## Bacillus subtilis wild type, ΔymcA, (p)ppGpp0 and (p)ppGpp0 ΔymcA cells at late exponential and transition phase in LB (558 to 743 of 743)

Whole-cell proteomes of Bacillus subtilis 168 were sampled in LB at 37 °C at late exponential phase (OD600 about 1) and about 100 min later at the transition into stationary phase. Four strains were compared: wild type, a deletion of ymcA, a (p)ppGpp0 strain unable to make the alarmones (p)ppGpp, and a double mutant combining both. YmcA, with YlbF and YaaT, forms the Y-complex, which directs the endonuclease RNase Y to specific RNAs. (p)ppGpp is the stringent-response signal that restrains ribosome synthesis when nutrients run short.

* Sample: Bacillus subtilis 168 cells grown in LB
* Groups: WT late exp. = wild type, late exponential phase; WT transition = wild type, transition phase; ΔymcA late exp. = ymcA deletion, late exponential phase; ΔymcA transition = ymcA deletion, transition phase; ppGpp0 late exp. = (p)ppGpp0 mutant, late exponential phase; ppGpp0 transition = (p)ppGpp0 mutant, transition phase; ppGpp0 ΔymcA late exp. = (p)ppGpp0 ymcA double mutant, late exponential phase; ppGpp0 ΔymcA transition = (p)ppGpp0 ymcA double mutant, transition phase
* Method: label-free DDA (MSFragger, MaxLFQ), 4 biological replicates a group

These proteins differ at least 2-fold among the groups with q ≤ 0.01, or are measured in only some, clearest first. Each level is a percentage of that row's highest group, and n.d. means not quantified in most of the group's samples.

Gene name,Protein name,WT late exp.,WT transition,ΔymcA late exp.,ΔymcA transition,ppGpp0 late exp.,ppGpp0 transition,ppGpp0 ΔymcA late exp.,ppGpp0 ΔymcA transition
rpsR,Small ribosomal subunit protein bS18,95,50,69,59,100,78,84,70
purQ,Phosphoribosylformylglycinamidine synthase subunit PurQ,36,62,n.d.,55,100,95,n.d.,n.d.
znuA,High-affinity zinc uptake system protein ZnuA,51,n.d.,35,n.d.,100,94,n.d.,n.d.
yfmR,Uncharacterized ABC transporter ATP-binding protein YfmR,66,62,100,82,61,46,79,80
yceD,General stress protein 16U,57,66,100,62,57,33,86,71
pbuG,Guanine/hypoxanthine permease PbuG,38,n.d.,72,n.d.,87,n.d.,100,78
yhfP,Putative quinone oxidoreductase YhfP,48,70,43,54,39,100,n.d.,64
gntZ,"6-phosphogluconate dehydrogenase, NAD(+)-dependent, decarboxylating",83,46,89,52,100,69,80,69
ydjI,Uncharacterized protein YdjI,96,100,75,50,90,49,90,68
dnaC,Replicative DNA helicase DnaC,33,n.d.,79,n.d.,49,n.d.,100,76
ymcA,Uncharacterized protein YmcA,39,88,n.d.,n.d.,48,100,n.d.,n.d.
ywrF,Uncharacterized protein YwrF,44,97,49,n.d.,59,100,n.d.,48
pcp,Pyrrolidone-carboxylate peptidase,38,100,n.d.,77,n.d.,72,n.d.,43
cshA,DEAD-box ATP-dependent RNA helicase CshA,83,45,100,60,73,69,92,89
gabD,Succinate-semialdehyde dehydrogenase [NADP(+)],50,84,62,88,69,100,60,68
ycdG,"Probable oligo-1,6-glucosidase 2",n.d.,n.d.,n.d.,28,n.d.,100,n.d.,35
sppA,Putative signal peptide peptidase SppA,55,54,34,45,100,75,42,n.d.
yclQ,Petrobactin-binding protein YclQ,65,47,69,67,100,67,98,74
pdxK,Pyridoxine kinase,100,85,94,71,69,49,68,50
ykqA,Putative gamma-glutamylcyclotransferase YkqA,50,91,50,80,48,100,n.d.,84
hprK,HPr kinase/phosphorylase,74,100,57,70,82,83,41,57
artP,Arginine-binding extracellular protein ArtP,40,100,62,54,42,44,51,44
atpD,ATP synthase subunit beta,77,100,97,68,70,40,83,67
ruvA,Holliday junction branch migration complex subunit RuvA,52,n.d.,96,75,51,49,100,84
pxpA,5-oxoprolinase subunit A,46,89,57,100,45,57,81,70
parE,DNA topoisomerase 4 subunit B,100,99,68,49,98,68,58,54
mtlD,Mannitol-1-phosphate 5-dehydrogenase,50,60,86,100,58,60,89,96
fruA,PTS system fructose-specific EIIABC component,51,54,80,67,56,48,65,100
pnbA,Para-nitrobenzyl esterase,41,100,n.d.,n.d.,n.d.,40,n.d.,n.d.
yukE,Protein YukE,n.d.,38,n.d.,n.d.,n.d.,100,n.d.,n.d.
ytjP,Putative dipeptidase YtjP,59,100,58,61,65,84,46,57
ysnB,Probable metallophosphoesterase YsnB,53,100,47,70,55,77,39,40
tig,Trigger factor,35,32,100,48,42,27,59,58
ykuM,Uncharacterized HTH-type transcriptional regulator YkuM,47,82,47,77,52,100,n.d.,70
ahpC,Alkyl hydroperoxide reductase C,47,100,59,49,36,38,46,59
yvcJ,Nucleotide-binding protein YvcJ,69,100,55,57,58,64,50,53
rocB,Protein RocB,n.d.,100,n.d.,38,n.d.,41,n.d.,n.d.
yvbK,Uncharacterized N-acetyltransferase YvbK,59,100,41,n.d.,43,n.d.,n.d.,n.d.
ypcP,5'-3' exonuclease,41,n.d.,80,n.d.,n.d.,n.d.,100,74
rplT,Large ribosomal subunit protein bL20,100,47,65,51,84,76,96,64
rsmA,Ribosomal RNA small subunit methyltransferase A,81,45,75,47,100,65,76,71
yjcS,Uncharacterized protein YjcS,94,100,51,48,63,74,42,n.d.
ansA,L-asparaginase 1,100,48,96,49,80,45,80,58
yfmS,Putative sensory transducer protein YfmS,37,100,n.d.,n.d.,n.d.,n.d.,n.d.,n.d.
yqgA,Cell wall-binding protein YqgA,100,49,65,66,74,57,55,82
hemAT,Heme-based aerotactic transducer HemAT,56,100,n.d.,n.d.,n.d.,n.d.,n.d.,n.d.
tagF,Teichoic acid poly(glycerol phosphate) polymerase,89,52,100,54,89,49,73,74
ykpB,Uncharacterized oxidoreductase YkpB,51,47,55,100,n.d.,54,48,54
mrgA,Metalloregulation DNA-binding stress protein,n.d.,29,40,35,n.d.,38,24,100
acuA,Acetoin utilization protein AcuA,n.d.,100,n.d.,45,n.d.,54,n.d.,n.d.
ykhA,Uncharacterized acyl-CoA thioester hydrolase YkhA,100,56,82,42,74,63,81,58
radA,DNA repair protein RadA,n.d.,n.d.,41,68,n.d.,100,n.d.,72
iolB,5-deoxy-glucuronate isomerase,30,100,n.d.,n.d.,31,n.d.,n.d.,n.d.
ezrA,Septation ring formation regulator EzrA,89,100,75,62,71,45,71,59
yjcN,Uncharacterized protein YjcN,99,100,n.d.,n.d.,66,48,n.d.,n.d.
yqfW,Putative nucleotidase YqfW,47,n.d.,97,100,51,n.d.,92,95
oppB,Oligopeptide transport system permease protein OppB,39,100,n.d.,39,n.d.,n.d.,n.d.,n.d.
ycsN,Uncharacterized oxidoreductase YcsN,43,100,42,58,32,48,n.d.,n.d.
ysdB,Sigma-w pathway protein YsdB,48,100,55,71,50,76,53,73
queC,7-cyano-7-deazaguanine synthase,77,45,93,71,87,82,100,86
xre,HTH-type transcriptional regulator Xre,88,100,49,82,56,64,47,49
pta,Phosphate acetyltransferase,100,68,66,48,92,70,61,46
pdxT,Pyridoxal 5'-phosphate synthase subunit PdxT,81,100,65,74,52,57,46,53
cysC,Probable adenylyl-sulfate kinase,44,100,n.d.,25,n.d.,n.d.,n.d.,n.d.
ypuA,Uncharacterized protein YpuA,94,65,85,48,62,n.d.,100,n.d.
ydjO,Uncharacterized protein YdjO,67,79,49,58,77,100,43,46
ilvC,Ketol-acid reductoisomerase (NADP(+)),59,100,n.d.,n.d.,n.d.,n.d.,n.d.,n.d.
cysH,Adenosine 5'-phosphosulfate reductase 1,61,100,n.d.,48,n.d.,n.d.,n.d.,n.d.
ymfC,Uncharacterized HTH-type transcriptional regulator YmfC,100,76,47,46,48,46,n.d.,n.d.
mhqA,Putative ring-cleaving dioxygenase MhqA,43,n.d.,56,75,60,81,78,100
argH,Argininosuccinate lyase,n.d.,100,32,n.d.,n.d.,n.d.,n.d.,n.d.
gmuD,6-phospho-beta-glucosidase GmuD,48,n.d.,46,88,66,97,n.d.,100
motA,Motility protein A,41,100,n.d.,n.d.,n.d.,n.d.,n.d.,n.d.
topB,DNA topoisomerase 3,75,67,100,57,73,44,87,91
mcpA,Methyl-accepting chemotaxis protein McpA,54,100,n.d.,n.d.,n.d.,n.d.,n.d.,n.d.
csbB,Putative glycosyltransferase CsbB,30,n.d.,56,n.d.,37,81,40,100
yknX,Putative efflux system component YknX,92,100,51,n.d.,75,64,48,56
cysI,Sulfite reductase [NADPH] hemoprotein beta-component,30,100,n.d.,27,n.d.,54,n.d.,n.d.
mtlF,Mannitol-specific phosphotransferase enzyme IIA component,35,n.d.,100,n.d.,n.d.,n.d.,86,n.d.
yutF,5'-nucleotidase YutF,49,63,100,84,64,67,94,92
sufC,Vegetative protein 296,73,65,100,64,67,47,91,84
yloC,Endoribonuclease YloC,54,75,93,76,55,48,90,100
qoxB,Quinol oxidase subunit 1,59,100,73,68,67,43,56,66
gltB,Glutamate synthase [NADPH] small chain,47,100,34,n.d.,n.d.,n.d.,n.d.,n.d.
ydbP,Thioredoxin-like protein YdbP,40,63,53,61,n.d.,67,59,100
spoIIAA,Anti-sigma F factor antagonist,37,100,n.d.,n.d.,n.d.,40,n.d.,n.d.
galM,Aldose 1-epimerase,35,100,n.d.,37,n.d.,n.d.,n.d.,n.d.
bsaA,Glutathione peroxidase homolog BsaA,61,100,45,48,n.d.,n.d.,n.d.,n.d.
adk,Adenylate kinase,100,51,79,43,63,51,73,74
qcrB,Menaquinol:cytochrome c reductase cytochrome b subunit,n.d.,100,n.d.,n.d.,n.d.,39,n.d.,n.d.
dapF,Diaminopimelate epimerase,81,67,100,59,43,n.d.,59,57
ywhB,2-hydroxymuconate tautomerase,36,n.d.,n.d.,55,50,100,n.d.,51
iolJ,6-phospho-5-dehydro-2-deoxy-D-gluconate aldolase,38,100,n.d.,n.d.,n.d.,n.d.,n.d.,n.d.
sunS,SPbeta prophage-derived glycosyltransferase SunS,48,100,n.d.,n.d.,n.d.,n.d.,n.d.,n.d.
pdaC,Peptidoglycan-N-acetylmuramic acid deacetylase PdaC,48,47,100,75,69,n.d.,86,97
metAA,Homoserine O-acetyltransferase,90,100,60,n.d.,47,n.d.,n.d.,n.d.
nagB,Glucosamine-6-phosphate deaminase 1,54,100,43,n.d.,n.d.,93,n.d.,n.d.
cdd,Cytidine deaminase,52,91,45,70,n.d.,100,n.d.,56
gltA,Glutamate synthase [NADPH] large chain,39,100,n.d.,n.d.,n.d.,n.d.,n.d.,n.d.
sinI,Protein SinI,35,n.d.,n.d.,100,n.d.,n.d.,n.d.,n.d.
yprA,Uncharacterized ATP-dependent helicase YprA,46,n.d.,60,91,n.d.,100,n.d.,81
thiI,Probable tRNA sulfurtransferase,51,48,100,73,54,42,89,83
yxeM,Probable amino-acid-binding protein YxeM,81,100,43,n.d.,n.d.,n.d.,n.d.,n.d.
cutJ,Copper transport protein CutJ,77,78,100,50,66,44,75,80
ydbM,Putative acyl-CoA dehydrogenase YdbM,44,100,50,n.d.,n.d.,52,n.d.,n.d.
dapA,4-hydroxy-tetrahydrodipicolinate synthase,100,77,70,68,78,76,58,44
yknW,Membrane protein YknW,62,100,48,61,70,65,n.d.,69
yhdP,UPF0053 protein YhdP,59,n.d.,100,62,58,49,78,71
dbpA,ATP-dependent RNA helicase DbpA,100,54,74,46,63,n.d.,53,60
ydjF,Phage shock protein A homolog,95,86,55,50,95,70,100,70
rsgA,Small ribosomal subunit biogenesis GTPase RsgA,55,74,49,60,53,100,59,71
rlmCD,23S rRNA (uracil-C(5))-methyltransferase RlmCD,86,41,75,n.d.,100,56,94,n.d.
yvrC,Uncharacterized ABC transporter substrate-binding lipoprotein YvrC,100,87,71,48,82,59,47,n.d.
yitI,Uncharacterized N-acetyltransferase YitI,61,100,48,57,n.d.,68,n.d.,n.d.
yitH,Uncharacterized N-acetyltransferase YitH,63,100,46,61,55,52,44,n.d.
ydbN,Uncharacterized protein YdbN,n.d.,86,n.d.,100,n.d.,n.d.,n.d.,42
fapR,Transcription factor FapR,82,100,54,60,55,58,45,50
iolE,Inosose dehydratase,37,100,n.d.,n.d.,n.d.,n.d.,n.d.,n.d.
cheB,Protein-glutamate methylesterase/protein-glutamine glutaminase,79,100,46,49,35,66,n.d.,n.d.
yhcB,Uncharacterized protein YhcB,n.d.,n.d.,68,n.d.,41,n.d.,n.d.,100
ohrA,Organic hydroperoxide resistance protein OhrA,100,82,50,n.d.,71,67,n.d.,n.d.
yxbD,Uncharacterized protein YxbD,39,100,n.d.,n.d.,n.d.,n.d.,n.d.,n.d.
yvaG,Uncharacterized oxidoreductase YvaG,61,83,n.d.,n.d.,49,100,n.d.,n.d.
ytzG,Uncharacterized RNA pseudouridine synthase YtzG,68,50,76,67,78,61,100,78
namA,NADPH dehydrogenase,54,100,43,n.d.,62,n.d.,52,n.d.
yonS,SPbeta prophage-derived uncharacterized lipoprotein YonS,100,95,65,n.d.,n.d.,n.d.,n.d.,42
relA,GTP pyrophosphokinase,55,63,100,70,n.d.,n.d.,n.d.,n.d.
yrbC,Probable transcriptional regulatory protein YrbC,46,n.d.,69,n.d.,77,n.d.,100,86
rplL,Large ribosomal subunit protein bL12,72,48,100,50,72,57,88,78
ywcH,Uncharacterized protein YwcH,n.d.,n.d.,50,79,n.d.,n.d.,n.d.,100
yrhF,Uncharacterized protein YrhF,57,n.d.,47,n.d.,100,n.d.,84,64
nin,DNA-entry nuclease inhibitor,79,100,48,n.d.,58,63,n.d.,n.d.
sufA,Uncharacterized protein SufA,43,n.d.,88,n.d.,n.d.,n.d.,n.d.,100
ganS,Galactooligosaccharide-binding protein,n.d.,51,n.d.,40,n.d.,100,n.d.,n.d.
yjlB,Uncharacterized protein YjlB,n.d.,n.d.,n.d.,n.d.,n.d.,100,n.d.,44
yrkD,Uncharacterized protein YrkD,100,81,74,n.d.,75,52,89,45
atpB,ATP synthase subunit a,92,81,100,72,66,50,79,87
opuAC,Glycine betaine-binding protein OpuAC,100,87,77,45,64,n.d.,46,n.d.
yphF,Uncharacterized protein YphF,n.d.,100,n.d.,47,n.d.,n.d.,n.d.,n.d.
ytpR,Putative tRNA-binding protein YtpR,63,53,88,59,40,n.d.,99,100
yozO,Uncharacterized protein YozO,83,100,74,71,71,46,71,66
ywqJ,Toxin YwqJ,n.d.,n.d.,41,n.d.,62,100,n.d.,92
maeA,NAD-dependent malic enzyme 2,42,n.d.,80,n.d.,61,100,81,75
ywrO,General stress protein 14,100,77,68,46,60,n.d.,61,47
polC,DNA polymerase III PolC-type,49,n.d.,79,n.d.,70,n.d.,72,100
iolC,5-dehydro-2-deoxygluconokinase,49,100,n.d.,n.d.,n.d.,n.d.,n.d.,n.d.
rapB,Response regulator aspartate phosphatase B,72,100,56,81,49,n.d.,39,47
metC,Cystathionine beta-lyase MetC,43,100,n.d.,n.d.,n.d.,n.d.,n.d.,n.d.
greA,Transcription elongation factor GreA,93,100,62,62,63,74,48,n.d.
sigL,RNA polymerase sigma-54 factor,n.d.,n.d.,46,n.d.,n.d.,100,n.d.,92
gerE,Spore germination protein GerE,100,46,n.d.,76,n.d.,88,n.d.,n.d.
tcyP,L-cystine uptake protein TcyP,47,n.d.,100,n.d.,n.d.,n.d.,72,n.d.
dltB,Teichoic acid D-alanyltransferase,53,n.d.,100,64,46,n.d.,85,84
ykyB,Uncharacterized protein YkyB,n.d.,n.d.,41,n.d.,n.d.,100,n.d.,n.d.
ynbB,Uncharacterized protein YnbB,69,n.d.,100,45,58,64,69,69
ykuI,Uncharacterized EAL-domain containing protein YkuI,46,100,n.d.,n.d.,n.d.,n.d.,n.d.,n.d.
trmK,tRNA (adenine(22)-N(1))-methyltransferase,79,49,72,61,95,75,100,86
prmA,Ribosomal protein L11 methyltransferase,49,n.d.,100,n.d.,89,n.d.,79,n.d.
qcrC,Menaquinol:cytochrome c reductase cytochrome c subunit,n.d.,100,n.d.,42,n.d.,48,n.d.,n.d.
sunT,SPbeta prophage-derived sublancin-168-processing and transport ATP-binding protein SunT,58,100,n.d.,n.d.,n.d.,n.d.,n.d.,n.d.
ydgI,Putative NAD(P)H nitroreductase YdgI,62,47,87,58,69,61,100,80
addB,ATP-dependent helicase/deoxyribonuclease subunit B,46,n.d.,68,65,58,74,62,100
ycdA,Uncharacterized lipoprotein YcdA,n.d.,n.d.,50,n.d.,100,74,n.d.,n.d.
yceE,Uncharacterized protein YceE,58,78,100,65,65,47,79,74
ypiF,Uncharacterized protein YpiF,n.d.,84,n.d.,100,n.d.,62,n.d.,n.d.
yebG,Uncharacterized protein YebG,n.d.,n.d.,n.d.,n.d.,n.d.,100,n.d.,68
ytzE,Uncharacterized HTH-type transcriptional regulator YtzE,n.d.,n.d.,63,n.d.,100,96,n.d.,n.d.
mleN,Malate-2H(+)/Na(+)-lactate antiporter,99,n.d.,98,n.d.,100,70,74,79
ybaJ,Uncharacterized methyltransferase YbaJ,100,n.d.,n.d.,n.d.,67,n.d.,n.d.,n.d.
yisT,Uncharacterized protein YisT,n.d.,100,n.d.,78,n.d.,n.d.,n.d.,n.d.
lipL,Octanoyl-[GcvH]:protein N-octanoyltransferase,n.d.,n.d.,100,78,n.d.,n.d.,100,79
ykzI,Uncharacterized protein YkzI,n.d.,n.d.,n.d.,48,n.d.,100,n.d.,73
ywdF,Uncharacterized glycosyltransferase YwdF,n.d.,n.d.,61,n.d.,100,n.d.,n.d.,n.d.
aroK,Shikimate kinase,n.d.,n.d.,79,100,n.d.,n.d.,n.d.,95
yqjY,Uncharacterized protein YqjY,90,100,n.d.,n.d.,n.d.,n.d.,n.d.,n.d.
ctaC,Cytochrome c oxidase subunit 2,n.d.,100,n.d.,n.d.,n.d.,n.d.,n.d.,n.d.
trpE,Anthranilate synthase component 1,n.d.,n.d.,n.d.,100,n.d.,n.d.,n.d.,n.d.
albA,Antilisterial bacteriocin subtilosin biosynthesis protein AlbA,n.d.,100,n.d.,n.d.,n.d.,n.d.,n.d.,n.d.
putB,Proline dehydrogenase 2,n.d.,100,n.d.,n.d.,n.d.,n.d.,n.d.,n.d.
cwlS,D-gamma-glutamyl-meso-diaminopimelic acid endopeptidase CwlS,n.d.,100,n.d.,n.d.,n.d.,n.d.,n.d.,n.d.
trpD,Anthranilate phosphoribosyltransferase,n.d.,n.d.,n.d.,100,n.d.,n.d.,n.d.,n.d.
narG,Nitrate reductase alpha chain,n.d.,100,n.d.,n.d.,n.d.,n.d.,n.d.,n.d.
argJ,Arginine biosynthesis bifunctional protein ArgJ,n.d.,100,n.d.,n.d.,n.d.,n.d.,n.d.,n.d.
albE,Antilisterial bacteriocin subtilosin biosynthesis protein AlbE,n.d.,100,n.d.,n.d.,n.d.,n.d.,n.d.,n.d.
sspJ,"Small, acid-soluble spore protein J",100,n.d.,n.d.,n.d.,n.d.,n.d.,n.d.,n.d.
yebD,Uncharacterized protein YebD,n.d.,100,n.d.,n.d.,n.d.,n.d.,n.d.,n.d.